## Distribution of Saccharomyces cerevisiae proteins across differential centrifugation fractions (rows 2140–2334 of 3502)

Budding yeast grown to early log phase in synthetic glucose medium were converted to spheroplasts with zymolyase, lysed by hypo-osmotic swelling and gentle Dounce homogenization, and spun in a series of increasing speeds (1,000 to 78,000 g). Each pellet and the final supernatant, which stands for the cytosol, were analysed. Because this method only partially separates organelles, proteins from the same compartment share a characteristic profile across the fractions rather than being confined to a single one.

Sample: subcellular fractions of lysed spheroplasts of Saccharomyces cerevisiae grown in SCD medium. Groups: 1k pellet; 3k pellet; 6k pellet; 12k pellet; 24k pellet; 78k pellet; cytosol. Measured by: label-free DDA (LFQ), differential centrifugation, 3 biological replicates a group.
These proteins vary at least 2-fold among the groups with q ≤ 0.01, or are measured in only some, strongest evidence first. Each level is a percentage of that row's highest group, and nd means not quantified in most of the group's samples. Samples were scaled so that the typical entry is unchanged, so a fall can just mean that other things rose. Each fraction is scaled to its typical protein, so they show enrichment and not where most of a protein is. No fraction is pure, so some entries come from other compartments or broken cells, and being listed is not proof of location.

| symbol | protein | 1k pellet | 3k pellet | 6k pellet | 12k pellet | 24k pellet | 78k pellet | cytosol |
| --- | --- | --- | --- | --- | --- | --- | --- | --- |
| ERP4 | Protein ERP4 | 66 | 75 | 100 | 58 | 39 | 15 | nd |
| CDC24 | Cell division control protein 24 | 49 | 48 | 81 | 93 | 88 | 100 | 29 |
| ROM2 | RHO1 GDP-GTP exchange protein 2 | 7 | 8 | 66 | 100 | 98 | 75 | nd |
| ATP12 | Protein ATP12, mitochondrial | 80 | 100 | 21 | nd | nd | nd | nd |
| COQ6 | Ubiquinone biosynthesis monooxygenase COQ6, mitochondrial | 83 | 100 | 25 | nd | nd | nd | nd |
| MRP10 | Small ribosomal subunit protein mS37 | 82 | 100 | 17 | nd | nd | nd | nd |
| CCT2 | T-complex protein 1 subunit beta | 42 | 38 | 34 | 39 | 47 | 64 | 100 |
| ESF1 | Pre-rRNA-processing protein ESF1 | 48 | 33 | 42 | 57 | 83 | 100 | 53 |
| BUD22 | Bud site selection protein 22 | 64 | 44 | 59 | 74 | 100 | 95 | 29 |
| URA8 | CTP synthase 2 | 12 | 11 | 13 | 29 | 25 | 16 | 100 |
| APL4 | AP-1 complex subunit gamma-1 | 31 | 35 | 47 | 44 | 56 | 100 | 48 |
| CAF20 | Cap-associated protein CAF20 | 20 | 21 | 31 | 37 | 58 | 100 | 72 |
| YLF2 | Obg-like ATPase homolog | 95 | 100 | 11 | nd | nd | nd | nd |
| MRP49 | Large ribosomal subunit protein mL61 | 80 | 100 | 25 | nd | nd | nd | nd |
| ACL4 | Assembly chaperone of RPL4 | 29 | 37 | 33 | 41 | 50 | 79 | 100 |
| STR2 | Cystathionine gamma-synthase | nd | 13 | nd | 9 | nd | nd | 100 |
| HSE1 | Class E vacuolar protein-sorting machinery protein HSE1 | 12 | 29 | 100 | 96 | 54 | 12 | 51 |
| TIF6 | Eukaryotic translation initiation factor 6 | 37 | 29 | 33 | 29 | 46 | 100 | 43 |
| MXR2 | Peptide methionine sulfoxide reductase 2 | 40 | 40 | 23 | 22 | 19 | nd | 100 |
| HAT1 | Histone acetyltransferase type B catalytic subunit | 26 | 24 | 27 | 30 | 37 | 8 | 100 |
| CCT3 | T-complex protein 1 subunit gamma | 41 | 37 | 36 | 44 | 50 | 63 | 100 |
| GRX5 | Monothiol glutaredoxin-5, mitochondrial | 93 | 100 | 26 | nd | nd | nd | nd |
| DBP8 | ATP-dependent RNA helicase DBP8 | 59 | 46 | 49 | 61 | 88 | 100 | 32 |
| COX15 | Heme A synthase COX15 | 80 | 100 | 30 | nd | nd | nd | nd |
| BUB2 | Mitotic check point protein BUB2 | 11 | 25 | 100 | 25 | 13 | 39 | nd |
| MRPS17 | Small ribosomal subunit protein uS17m | 83 | 100 | 28 | nd | nd | nd | nd |
| CDC73 | Cell division control protein 73 | 50 | 37 | 32 | 48 | 70 | 100 | 77 |
| CAB5 | Dephospho-CoA kinase CAB5 | 98 | 89 | 73 | 94 | 100 | 16 | nd |
| DSS1 | Exoribonuclease II, mitochondrial | 76 | 100 | 16 | nd | nd | nd | nd |
| RRP12 | Ribosomal RNA-processing protein 12 | 40 | 40 | 56 | 63 | 78 | 100 | 36 |
| BFR2 | Protein BFR2 | 50 | 34 | 38 | 56 | 83 | 100 | 42 |
| NCS6 | Cytoplasmic tRNA 2-thiolation protein 1 | 17 | 20 | 19 | 19 | 17 | nd | 100 |
| YOR283W | Broad-specificity phosphatase YOR283W | 28 | 27 | 31 | 36 | 44 | 76 | 100 |
| MSM1 | Methionine--tRNA ligase, mitochondrial | 87 | 100 | 8 | nd | nd | nd | nd |
| NNR2 | ATP-dependent (S)-NAD(P)H-hydrate dehydratase | 20 | 23 | 24 | 34 | 56 | 100 | 28 |
| MPP10 | U3 small nucleolar RNA-associated protein MPP10 | 66 | 45 | 54 | 71 | 100 | 100 | 33 |
| TFB2 | General transcription and DNA repair factor IIH subunit TFB2 | 45 | 44 | 55 | 63 | 82 | 100 | 21 |
| EFM4 | Protein-lysine N-methyltransferase EFM4 | 12 | 20 | 16 | 17 | 17 | 15 | 100 |
| BRX1 | Ribosome biogenesis protein BRX1 | 41 | 29 | 41 | 48 | 69 | 100 | 30 |
| MRPS9 | Small ribosomal subunit protein uS9m | 86 | 100 | 28 | nd | nd | nd | nd |
| SUA7 | Transcription initiation factor IIB | 32 | 26 | 25 | 32 | 46 | 100 | 44 |
| YPR089W | Dilute domain-containing protein YPR089W | 20 | 20 | 23 | 25 | 40 | 100 | 63 |
| PRS1 | Ribose-phosphate pyrophosphokinase 1 | 37 | 40 | 48 | 54 | 61 | 82 | 100 |
| ZIM17 | Mitochondrial protein import protein ZIM17 | 87 | 100 | 27 | nd | nd | nd | nd |
| MPS2 | Monopolar spindle protein 2 | 10 | 29 | 100 | 14 | nd | nd | nd |
| CCE1 | Cruciform cutting endonuclease 1, mitochondrial | 77 | 100 | 13 | nd | nd | nd | nd |
| HBS1 | Elongation factor 1 alpha-like protein | 43 | 17 | 17 | 24 | 42 | 100 | 63 |
| TRM7 | tRNA (cytidine(32)/guanosine(34)-2'-O)-methyltransferase | 21 | 21 | 19 | 25 | 23 | 13 | 100 |
| ARP7 | Actin-related protein 7 | 96 | 100 | 85 | 72 | 84 | 64 | 27 |
| MRPL17 | Large ribosomal subunit protein mL46 | 78 | 100 | 25 | nd | nd | nd | nd |
| SPB4 | ATP-dependent rRNA helicase SPB4 | 44 | 25 | 35 | 27 | 46 | 100 | 33 |
| PET117 | Protein PET117, mitochondrial | 74 | 100 | 21 | 17 | nd | nd | nd |
| YKL075C | Uncharacterized protein YKL075C | 37 | 29 | nd | 15 | 28 | 100 | 27 |
| ISD11 | Protein ISD11 | 100 | 81 | 17 | nd | nd | nd | nd |
| ATF2 | Alcohol O-acetyltransferase 2 | 100 | 93 | 79 | 57 | 52 | 34 | 40 |
| PET127 | Putative mitochondrial translation system component PET127 | 81 | 100 | 17 | nd | nd | nd | nd |
| RSC8 | Chromatin structure-remodeling complex protein RSC8 | 99 | 100 | 96 | 73 | 84 | 63 | 23 |
| PRE6 | Proteasome subunit alpha type-4 | 56 | 47 | 37 | 33 | 34 | 31 | 100 |
| BFR1 | Nuclear segregation protein BFR1 | 44 | 45 | 44 | 68 | 100 | 82 | 25 |
| YOR238W | Uncharacterized protein YOR238W | nd | nd | 10 | 12 | 7 | nd | 100 |
| NOB1 | 20S-pre-rRNA D-site endonuclease NOB1 | 31 | 31 | 31 | 45 | 68 | 100 | 50 |
| DIA1 | Protein DIA1 | 28 | 35 | 100 | 84 | 14 | 20 | nd |
| BOL2 | BolA-like protein 2 | 24 | 28 | 27 | 25 | 27 | nd | 100 |
| LOS1 | Exportin-T | 21 | 27 | 23 | 18 | 14 | 20 | 100 |
| PSG1 | PMA1 stabilization in the Golgi protein 1 | 48 | 54 | 72 | 100 | 83 | 22 | nd |
| CNS1 | Hsp70/Hsp90 co-chaperone CNS1 | 18 | 25 | 22 | 26 | 28 | 21 | 100 |
| ALG3 | Dol-P-Man:Man(5)GlcNAc(2)-PP-Dol alpha-1,3-mannosyltransferase | 62 | 71 | 100 | 29 | 15 | nd | nd |
| SKG6 | Protein SKG6 | 91 | 44 | 85 | 100 | 51 | nd | 12 |
| SDS22 | Protein phosphatase 1 regulatory subunit SDS22 | 49 | 49 | 43 | 37 | 36 | 16 | 100 |
| SNX3 | Sorting nexin-3 | 66 | 77 | 100 | 64 | 66 | 72 | 28 |
| MTR2 | mRNA transport regulator MTR2 | 47 | 60 | 100 | 31 | 18 | 32 | 22 |
| AGP1 | General amino acid permease AGP1 | 33 | 32 | 45 | 98 | 100 | 33 | nd |
| MYO5 | Myosin-5 | 100 | 91 | 64 | 51 | 37 | 33 | 58 |
| APL2 | AP-1 complex subunit beta-1 | 32 | 35 | 46 | 47 | 59 | 100 | 48 |
| MTF2 | Mitochondrial translation factor 2 | 72 | 100 | 24 | nd | nd | nd | nd |
| YLR108C | BTB/POZ domain-containing protein YLR108C | 26 | 19 | 28 | 39 | 60 | 100 | 19 |
| RPO21 | DNA-directed RNA polymerase II subunit RPB1 | 100 | 83 | 47 | 38 | 43 | 46 | 100 |
| RSC6 | Chromatin structure-remodeling complex protein RSC6 | 98 | 100 | 96 | 70 | 78 | 55 | 27 |
| RBA50 | RNA polymerase II-associated protein RBA50 | 28 | 19 | 30 | 26 | 21 | 21 | 100 |
| MRPL49 | Large ribosomal subunit protein bL21m | 68 | 100 | 20 | nd | nd | nd | nd |
| OST5 | Dolichyl-diphosphooligosaccharide--protein glycosyltransferase subunit OST5 | 69 | 81 | 100 | 46 | 18 | nd | nd |
| FAF1 | Protein FAF1 | 17 | 18 | 18 | 27 | 49 | 100 | 22 |
| HXT4 | Low-affinity glucose transporter HXT4 | 73 | 80 | 100 | 81 | 17 | nd | nd |
| CWC22 | Pre-mRNA-splicing factor CWC22 | nd | nd | nd | 9 | 23 | 100 | 21 |
| SDH3 | Succinate dehydrogenase [ubiquinone] cytochrome b subunit, mitochondrial | 75 | 100 | 24 | nd | nd | nd | nd |
| UIP3 | ULP1-interacting protein 3 | 20 | 24 | 33 | 88 | 100 | 27 | nd |
| ECM25 | Protein ECM25 | 14 | 11 | 33 | 59 | 100 | 61 | 13 |
| MRP20 | Large ribosomal subunit protein uL23m | 81 | 100 | 24 | nd | nd | nd | nd |
| NSL1 | Kinetochore-associated protein NSL1 | 39 | 29 | 16 | 26 | 36 | 100 | 33 |
| YKL069W | Free methionine-R-sulfoxide reductase | 9 | 12 | 13 | 9 | 13 | nd | 100 |
| ARF3 | ADP-ribosylation factor 3 | 95 | 91 | 100 | 78 | 27 | nd | nd |
| TRM12 | tRNA wybutosine-synthesizing protein 2 | nd | 15 | 15 | 16 | 15 | nd | 100 |
| PRE2 | Proteasome subunit beta type-5 | 45 | 39 | 28 | 17 | 18 | 24 | 100 |
| YPR098C | Uncharacterized mitochondrial outer membrane protein YPR098C | 72 | 100 | 48 | 16 | 16 | nd | nd |
| PRS5 | Ribose-phosphate pyrophosphokinase 5 | 34 | 34 | 33 | 44 | 53 | 47 | 100 |
| CTP1 | Tricarboxylate transport protein | 70 | 100 | 15 | nd | nd | nd | nd |
| BRR2 | Pre-mRNA-splicing helicase BRR2 | 62 | 15 | 49 | 40 | 75 | 100 | 88 |
| YDR239C | Uncharacterized protein YDR239C | 14 | 10 | 60 | 100 | 86 | 24 | nd |
| IRC22 | Increased recombination centers protein 22 | 70 | 100 | 99 | 55 | 18 | nd | nd |
| ADD66 | Proteasome assembly chaperone 2 | 26 | 27 | 21 | 22 | 19 | nd | 100 |
| MED8 | Mediator of RNA polymerase II transcription subunit 8 | 58 | 43 | 39 | 59 | 91 | 100 | 15 |
| GAL83 | SNF1 protein kinase subunit beta-3 | 32 | 24 | 26 | 28 | 25 | 18 | 100 |
| SPA2 | Protein SPA2 | 100 | 75 | 66 | 62 | 47 | 30 | 60 |
| FSH1 | Family of serine hydrolases 1 | 36 | 40 | 33 | 32 | 37 | 44 | 100 |
| PDR12 | ATP-dependent permease PDR12 | 96 | 100 | 99 | 77 | 15 | nd | nd |
| MAK3 | N-alpha-acetyltransferase 30 | 15 | 32 | 34 | 45 | 62 | 100 | 54 |
| MRPL22 | Large ribosomal subunit protein uL22m | 77 | 100 | 30 | 12 | 23 | nd | nd |
| RPP1A | Large ribosomal subunit protein P1A | 24 | 21 | 20 | 30 | 58 | 100 | 33 |
| TES1 | Peroxisomal acyl-coenzyme A thioester hydrolase 1 | 83 | 100 | 41 | 40 | 24 | nd | nd |
| LSM6 | LSM complex subunit LSM6 | 100 | 87 | 95 | 82 | 51 | 37 | 25 |
| VMA1 | V-type proton ATPase catalytic subunit A | 68 | 78 | 100 | 71 | 54 | 35 | 91 |
| DUS4 | tRNA-dihydrouridine(20a/20b) synthase [NAD(P)+] | 27 | 27 | 17 | 21 | 20 | 22 | 100 |
| BSC6 | Bypass of stop codon protein 6 | 9 | nd | 18 | 96 | 100 | 13 | nd |
| RPL33A | Large ribosomal subunit protein eL33A | 27 | 23 | 19 | 20 | 37 | 100 | 26 |
| ENT5 | Epsin-5 | 44 | 22 | 40 | 44 | 57 | 100 | 70 |
| LSM4 | LSM complex subunit LSM4 | 100 | 97 | 97 | 81 | 46 | 52 | 25 |
| VPS51 | Vacuolar protein sorting-associated protein 51 | 19 | 16 | 49 | 100 | 93 | 40 | 28 |
| VPS30 | Vacuolar protein sorting-associated protein 30 | 36 | 48 | 100 | 51 | 13 | 69 | 23 |
| LTP1 | Low molecular weight phosphotyrosine protein phosphatase | 25 | 29 | 26 | 30 | 28 | 26 | 100 |
| APM3 | AP-3 complex subunit mu | 19 | 19 | 37 | 48 | 51 | 100 | 93 |
| RRP40 | Exosome complex component RRP40 | 41 | 34 | 28 | 36 | 56 | 100 | 58 |
| EMI2 | Putative glucokinase-2 | 9 | 15 | 16 | 17 | 14 | 22 | 100 |
| PHO86 | Inorganic phosphate transporter PHO86 | 68 | 68 | 100 | 58 | 16 | nd | nd |
| NOP14 | Nucleolar complex protein 14 | 46 | 31 | 28 | 39 | 62 | 100 | 33 |
| NBP1 | NAP1-binding protein | nd | 31 | 100 | 15 | nd | nd | nd |
| YGR017W | Uncharacterized protein YGR017W | nd | 17 | 14 | 16 | 19 | nd | 100 |
| DFM1 | DER1-like family member protein 1 | 92 | 100 | 89 | 48 | 20 | 30 | nd |
| CRP1 | Cruciform DNA-recognizing protein 1 | 56 | 63 | 100 | 81 | 43 | 53 | 31 |
| RHO2 | GTP-binding protein RHO2 | 82 | 87 | 100 | 73 | 13 | nd | nd |
| YDR338C | Uncharacterized transporter YDR338C | 3 | 54 | 100 | 8 | 5 | nd | nd |
| NAF1 | H/ACA ribonucleoprotein complex non-core subunit NAF1 | 20 | 24 | 18 | 30 | 35 | 65 | 100 |
| QRI7 | tRNA N6-adenosine threonylcarbamoyltransferase, mitochondrial | 85 | 100 | 16 | nd | nd | nd | nd |
| DML1 | Protein DML1 | nd | nd | nd | nd | 13 | 20 | 100 |
| SUR1 | Mannosyl phosphorylinositol ceramide synthase SUR1 | 10 | 10 | 33 | 100 | 89 | 11 | nd |
| YPR147C | Lipid droplet-associated triacylglycerol lipase | 100 | 99 | 91 | 63 | 31 | nd | nd |
| SPE1 | Ornithine decarboxylase | 15 | 11 | 16 | 28 | 15 | nd | 100 |
| RTG2 | Retrograde regulation protein 2 | 38 | 36 | 30 | 32 | 36 | 37 | 100 |
| NET1 | Nucleolar protein NET1 | 100 | 78 | 79 | 78 | 72 | 40 | 26 |
| TIF4632 | Eukaryotic initiation factor 4F subunit p130 | 98 | 100 | 95 | 78 | 65 | 78 | 28 |
| VPS75 | Vacuolar protein sorting-associated protein 75 | 23 | 29 | 18 | nd | 19 | 25 | 100 |
| RGR1 | Mediator of RNA polymerase II transcription subunit 14 | 76 | 59 | 52 | 68 | 100 | 99 | 32 |
| YKL063C | Uncharacterized protein YKL063C | 27 | 23 | 32 | 83 | 100 | 42 | 18 |
| CCT8 | T-complex protein 1 subunit theta | 47 | 43 | 38 | 44 | 52 | 63 | 100 |
| NPR2 | Nitrogen permease regulator 2 | 16 | 36 | 81 | 91 | 100 | 48 | nd |
| CIN8 | Kinesin-like protein CIN8 | 22 | 22 | 12 | 9 | 37 | 100 | 17 |
| NDI1 | Rotenone-insensitive NADH-ubiquinone oxidoreductase, mitochondrial | 73 | 100 | 30 | nd | nd | nd | nd |
| RPC40 | DNA-directed RNA polymerases I and III subunit RPAC1 | 40 | 37 | 65 | 86 | 100 | 97 | 38 |
| PRP39 | Pre-mRNA-processing factor 39 | 42 | 31 | 42 | 52 | 100 | 95 | 16 |
| EIS1 | Eisosome protein 1 | 100 | 79 | 59 | 41 | 25 | 25 | 36 |
| MRPL24 | Large ribosomal subunit protein bL28m | 77 | 100 | 28 | nd | nd | nd | nd |
| RAD52 | DNA repair and recombination protein RAD52 | 27 | 22 | 44 | 76 | 100 | 49 | nd |
| IFM1 | Translation initiation factor IF-2, mitochondrial | 67 | 100 | 17 | nd | nd | nd | nd |
| CDC39 | General negative regulator of transcription subunit 1 | 57 | 63 | 95 | 100 | 96 | 88 | 37 |
| PRS3 | Ribose-phosphate pyrophosphokinase 3 | 37 | 50 | 68 | 73 | 80 | 100 | 63 |
| CDC5 | Cell cycle serine/threonine-protein kinase CDC5/MSD2 | nd | 9 | 100 | 17 | 14 | nd | nd |
| TMT1 | Trans-aconitate 3-methyltransferase | nd | 13 | 6 | nd | nd | nd | 100 |
| RTF1 | RNA polymerase-associated protein RTF1 | 43 | 30 | 29 | 44 | 74 | 100 | 75 |
| CDC123 | Translation initiation factor eIF2 assembly protein | 15 | 14 | 17 | 17 | 14 | nd | 100 |
| CEM1 | 3-oxoacyl-[acyl-carrier-protein] synthase homolog | 81 | 100 | 27 | nd | nd | nd | nd |
| VPS16 | Vacuolar protein sorting-associated protein 16 | 61 | 46 | 100 | 65 | 43 | 23 | nd |
| APL1 | AP-2 complex subunit beta | 22 | 16 | 44 | 54 | 52 | 100 | 22 |
| BTS1 | Geranylgeranyl pyrophosphate synthase BTS1 | 22 | 27 | 20 | 20 | 19 | nd | 100 |
| LCL2 | Long chronological lifespan protein 2 | 88 | 100 | 98 | 55 | 20 | nd | nd |
| PKP2 | [Pyruvate dehydrogenase (acetyl-transferring)] kinase 2, mitochondrial | 90 | 100 | 17 | nd | 15 | nd | 88 |
| YBR053C | Uncharacterized protein YBR053C | nd | 9 | 8 | 7 | nd | nd | 100 |
| SSB1 | Ribosome-associated molecular chaperone SSB1 | 54 | 48 | 41 | 46 | 56 | 100 | 78 |
| NTA1 | Protein N-terminal amidase | 68 | 100 | 10 | nd | nd | nd | 16 |
| RTT101 | Cullin-8 | nd | 11 | 40 | 48 | 68 | 100 | 29 |
| NPL6 | Chromatin structure-remodeling complex subunit RSC7 | 92 | 100 | 82 | 66 | 72 | 50 | 23 |
| SMY2 | Protein SMY2 | 45 | 43 | 41 | 66 | 94 | 100 | 36 |
| BET4 | Geranylgeranyl transferase type-2 subunit alpha | 24 | 21 | 18 | 18 | 18 | nd | 100 |
| RPF2 | Ribosome biogenesis protein RPF2 | 47 | 37 | 47 | 47 | 64 | 100 | 35 |
| ASK1 | DASH complex subunit ASK1 | 38 | 19 | nd | 19 | 26 | 100 | 38 |
| HPR1 | THO complex subunit HPR1 | 75 | 50 | 47 | 52 | 73 | 100 | 25 |
| UFD2 | E4 ubiquitin-protein ligase UFD2 | 32 | 44 | 58 | 46 | 36 | 11 | 100 |
| POP5 | Ribonuclease P/MRP protein subunit POP5 | 25 | 21 | 26 | 35 | 43 | 100 | 35 |
| TVP38 | Golgi apparatus membrane protein TVP38 | nd | nd | 17 | 57 | 100 | 27 | nd |
| HNM1 | Choline transporter | 83 | 73 | 96 | 100 | 39 | 8 | nd |
| HRQ1 | ATP-dependent helicase HRQ1 | 19 | 16 | 10 | 23 | nd | 100 | nd |
| DOT6 | Transcriptional regulatory protein DOT6 | 100 | 88 | 58 | 80 | 73 | 100 | 25 |
| RML2 | Large ribosomal subunit protein uL2m | 82 | 100 | 28 | nd | nd | nd | nd |
| PRP45 | Pre-mRNA-processing protein 45 | 29 | 22 | 62 | 42 | 80 | 100 | 10 |
| REP2 | Partitioning protein REP2 | 48 | 35 | 48 | 58 | 67 | 100 | 24 |
| MCA1 | Metacaspase-1 | 30 | 40 | 63 | 56 | 52 | 13 | 100 |
| GAB1 | GPI transamidase component GAB1 | 79 | 82 | 100 | 51 | 18 | nd | nd |
| UFE1 | Syntaxin UFE1 | 87 | 93 | 100 | 52 | 15 | nd | nd |
| GTT1 | Glutathione S-transferase 1 | 98 | 100 | 88 | 80 | 54 | 19 | nd |
| DPH1 | 2-(3-amino-3-carboxypropyl)histidine synthase subunit 1 | 41 | 42 | 33 | 39 | 52 | 81 | 100 |
| BMT5 | 25S rRNA (uridine(2634)-N(3))-methyltransferase | 25 | nd | nd | 25 | 40 | 100 | 35 |
| VPS33 | Vacuolar protein sorting-associated protein 33 | 41 | 61 | 100 | 77 | 54 | 36 | 20 |
| ANY1 | Scramblase ANY1 | 20 | 18 | 36 | 97 | 100 | 20 | nd |
| DIA4 | Serine--tRNA ligase, mitochondrial | 67 | 100 | 16 | nd | nd | nd | nd |
| FPR3 | Peptidyl-prolyl cis-trans isomerase | 71 | 45 | 38 | 46 | 68 | 99 | 100 |
| DBF20 | Serine/threonine-protein kinase DBF20 | 64 | 68 | 100 | 90 | 87 | 60 | 22 |
| DBP5 | ATP-dependent RNA helicase DBP5 | 58 | 48 | 43 | 38 | 49 | 100 | 62 |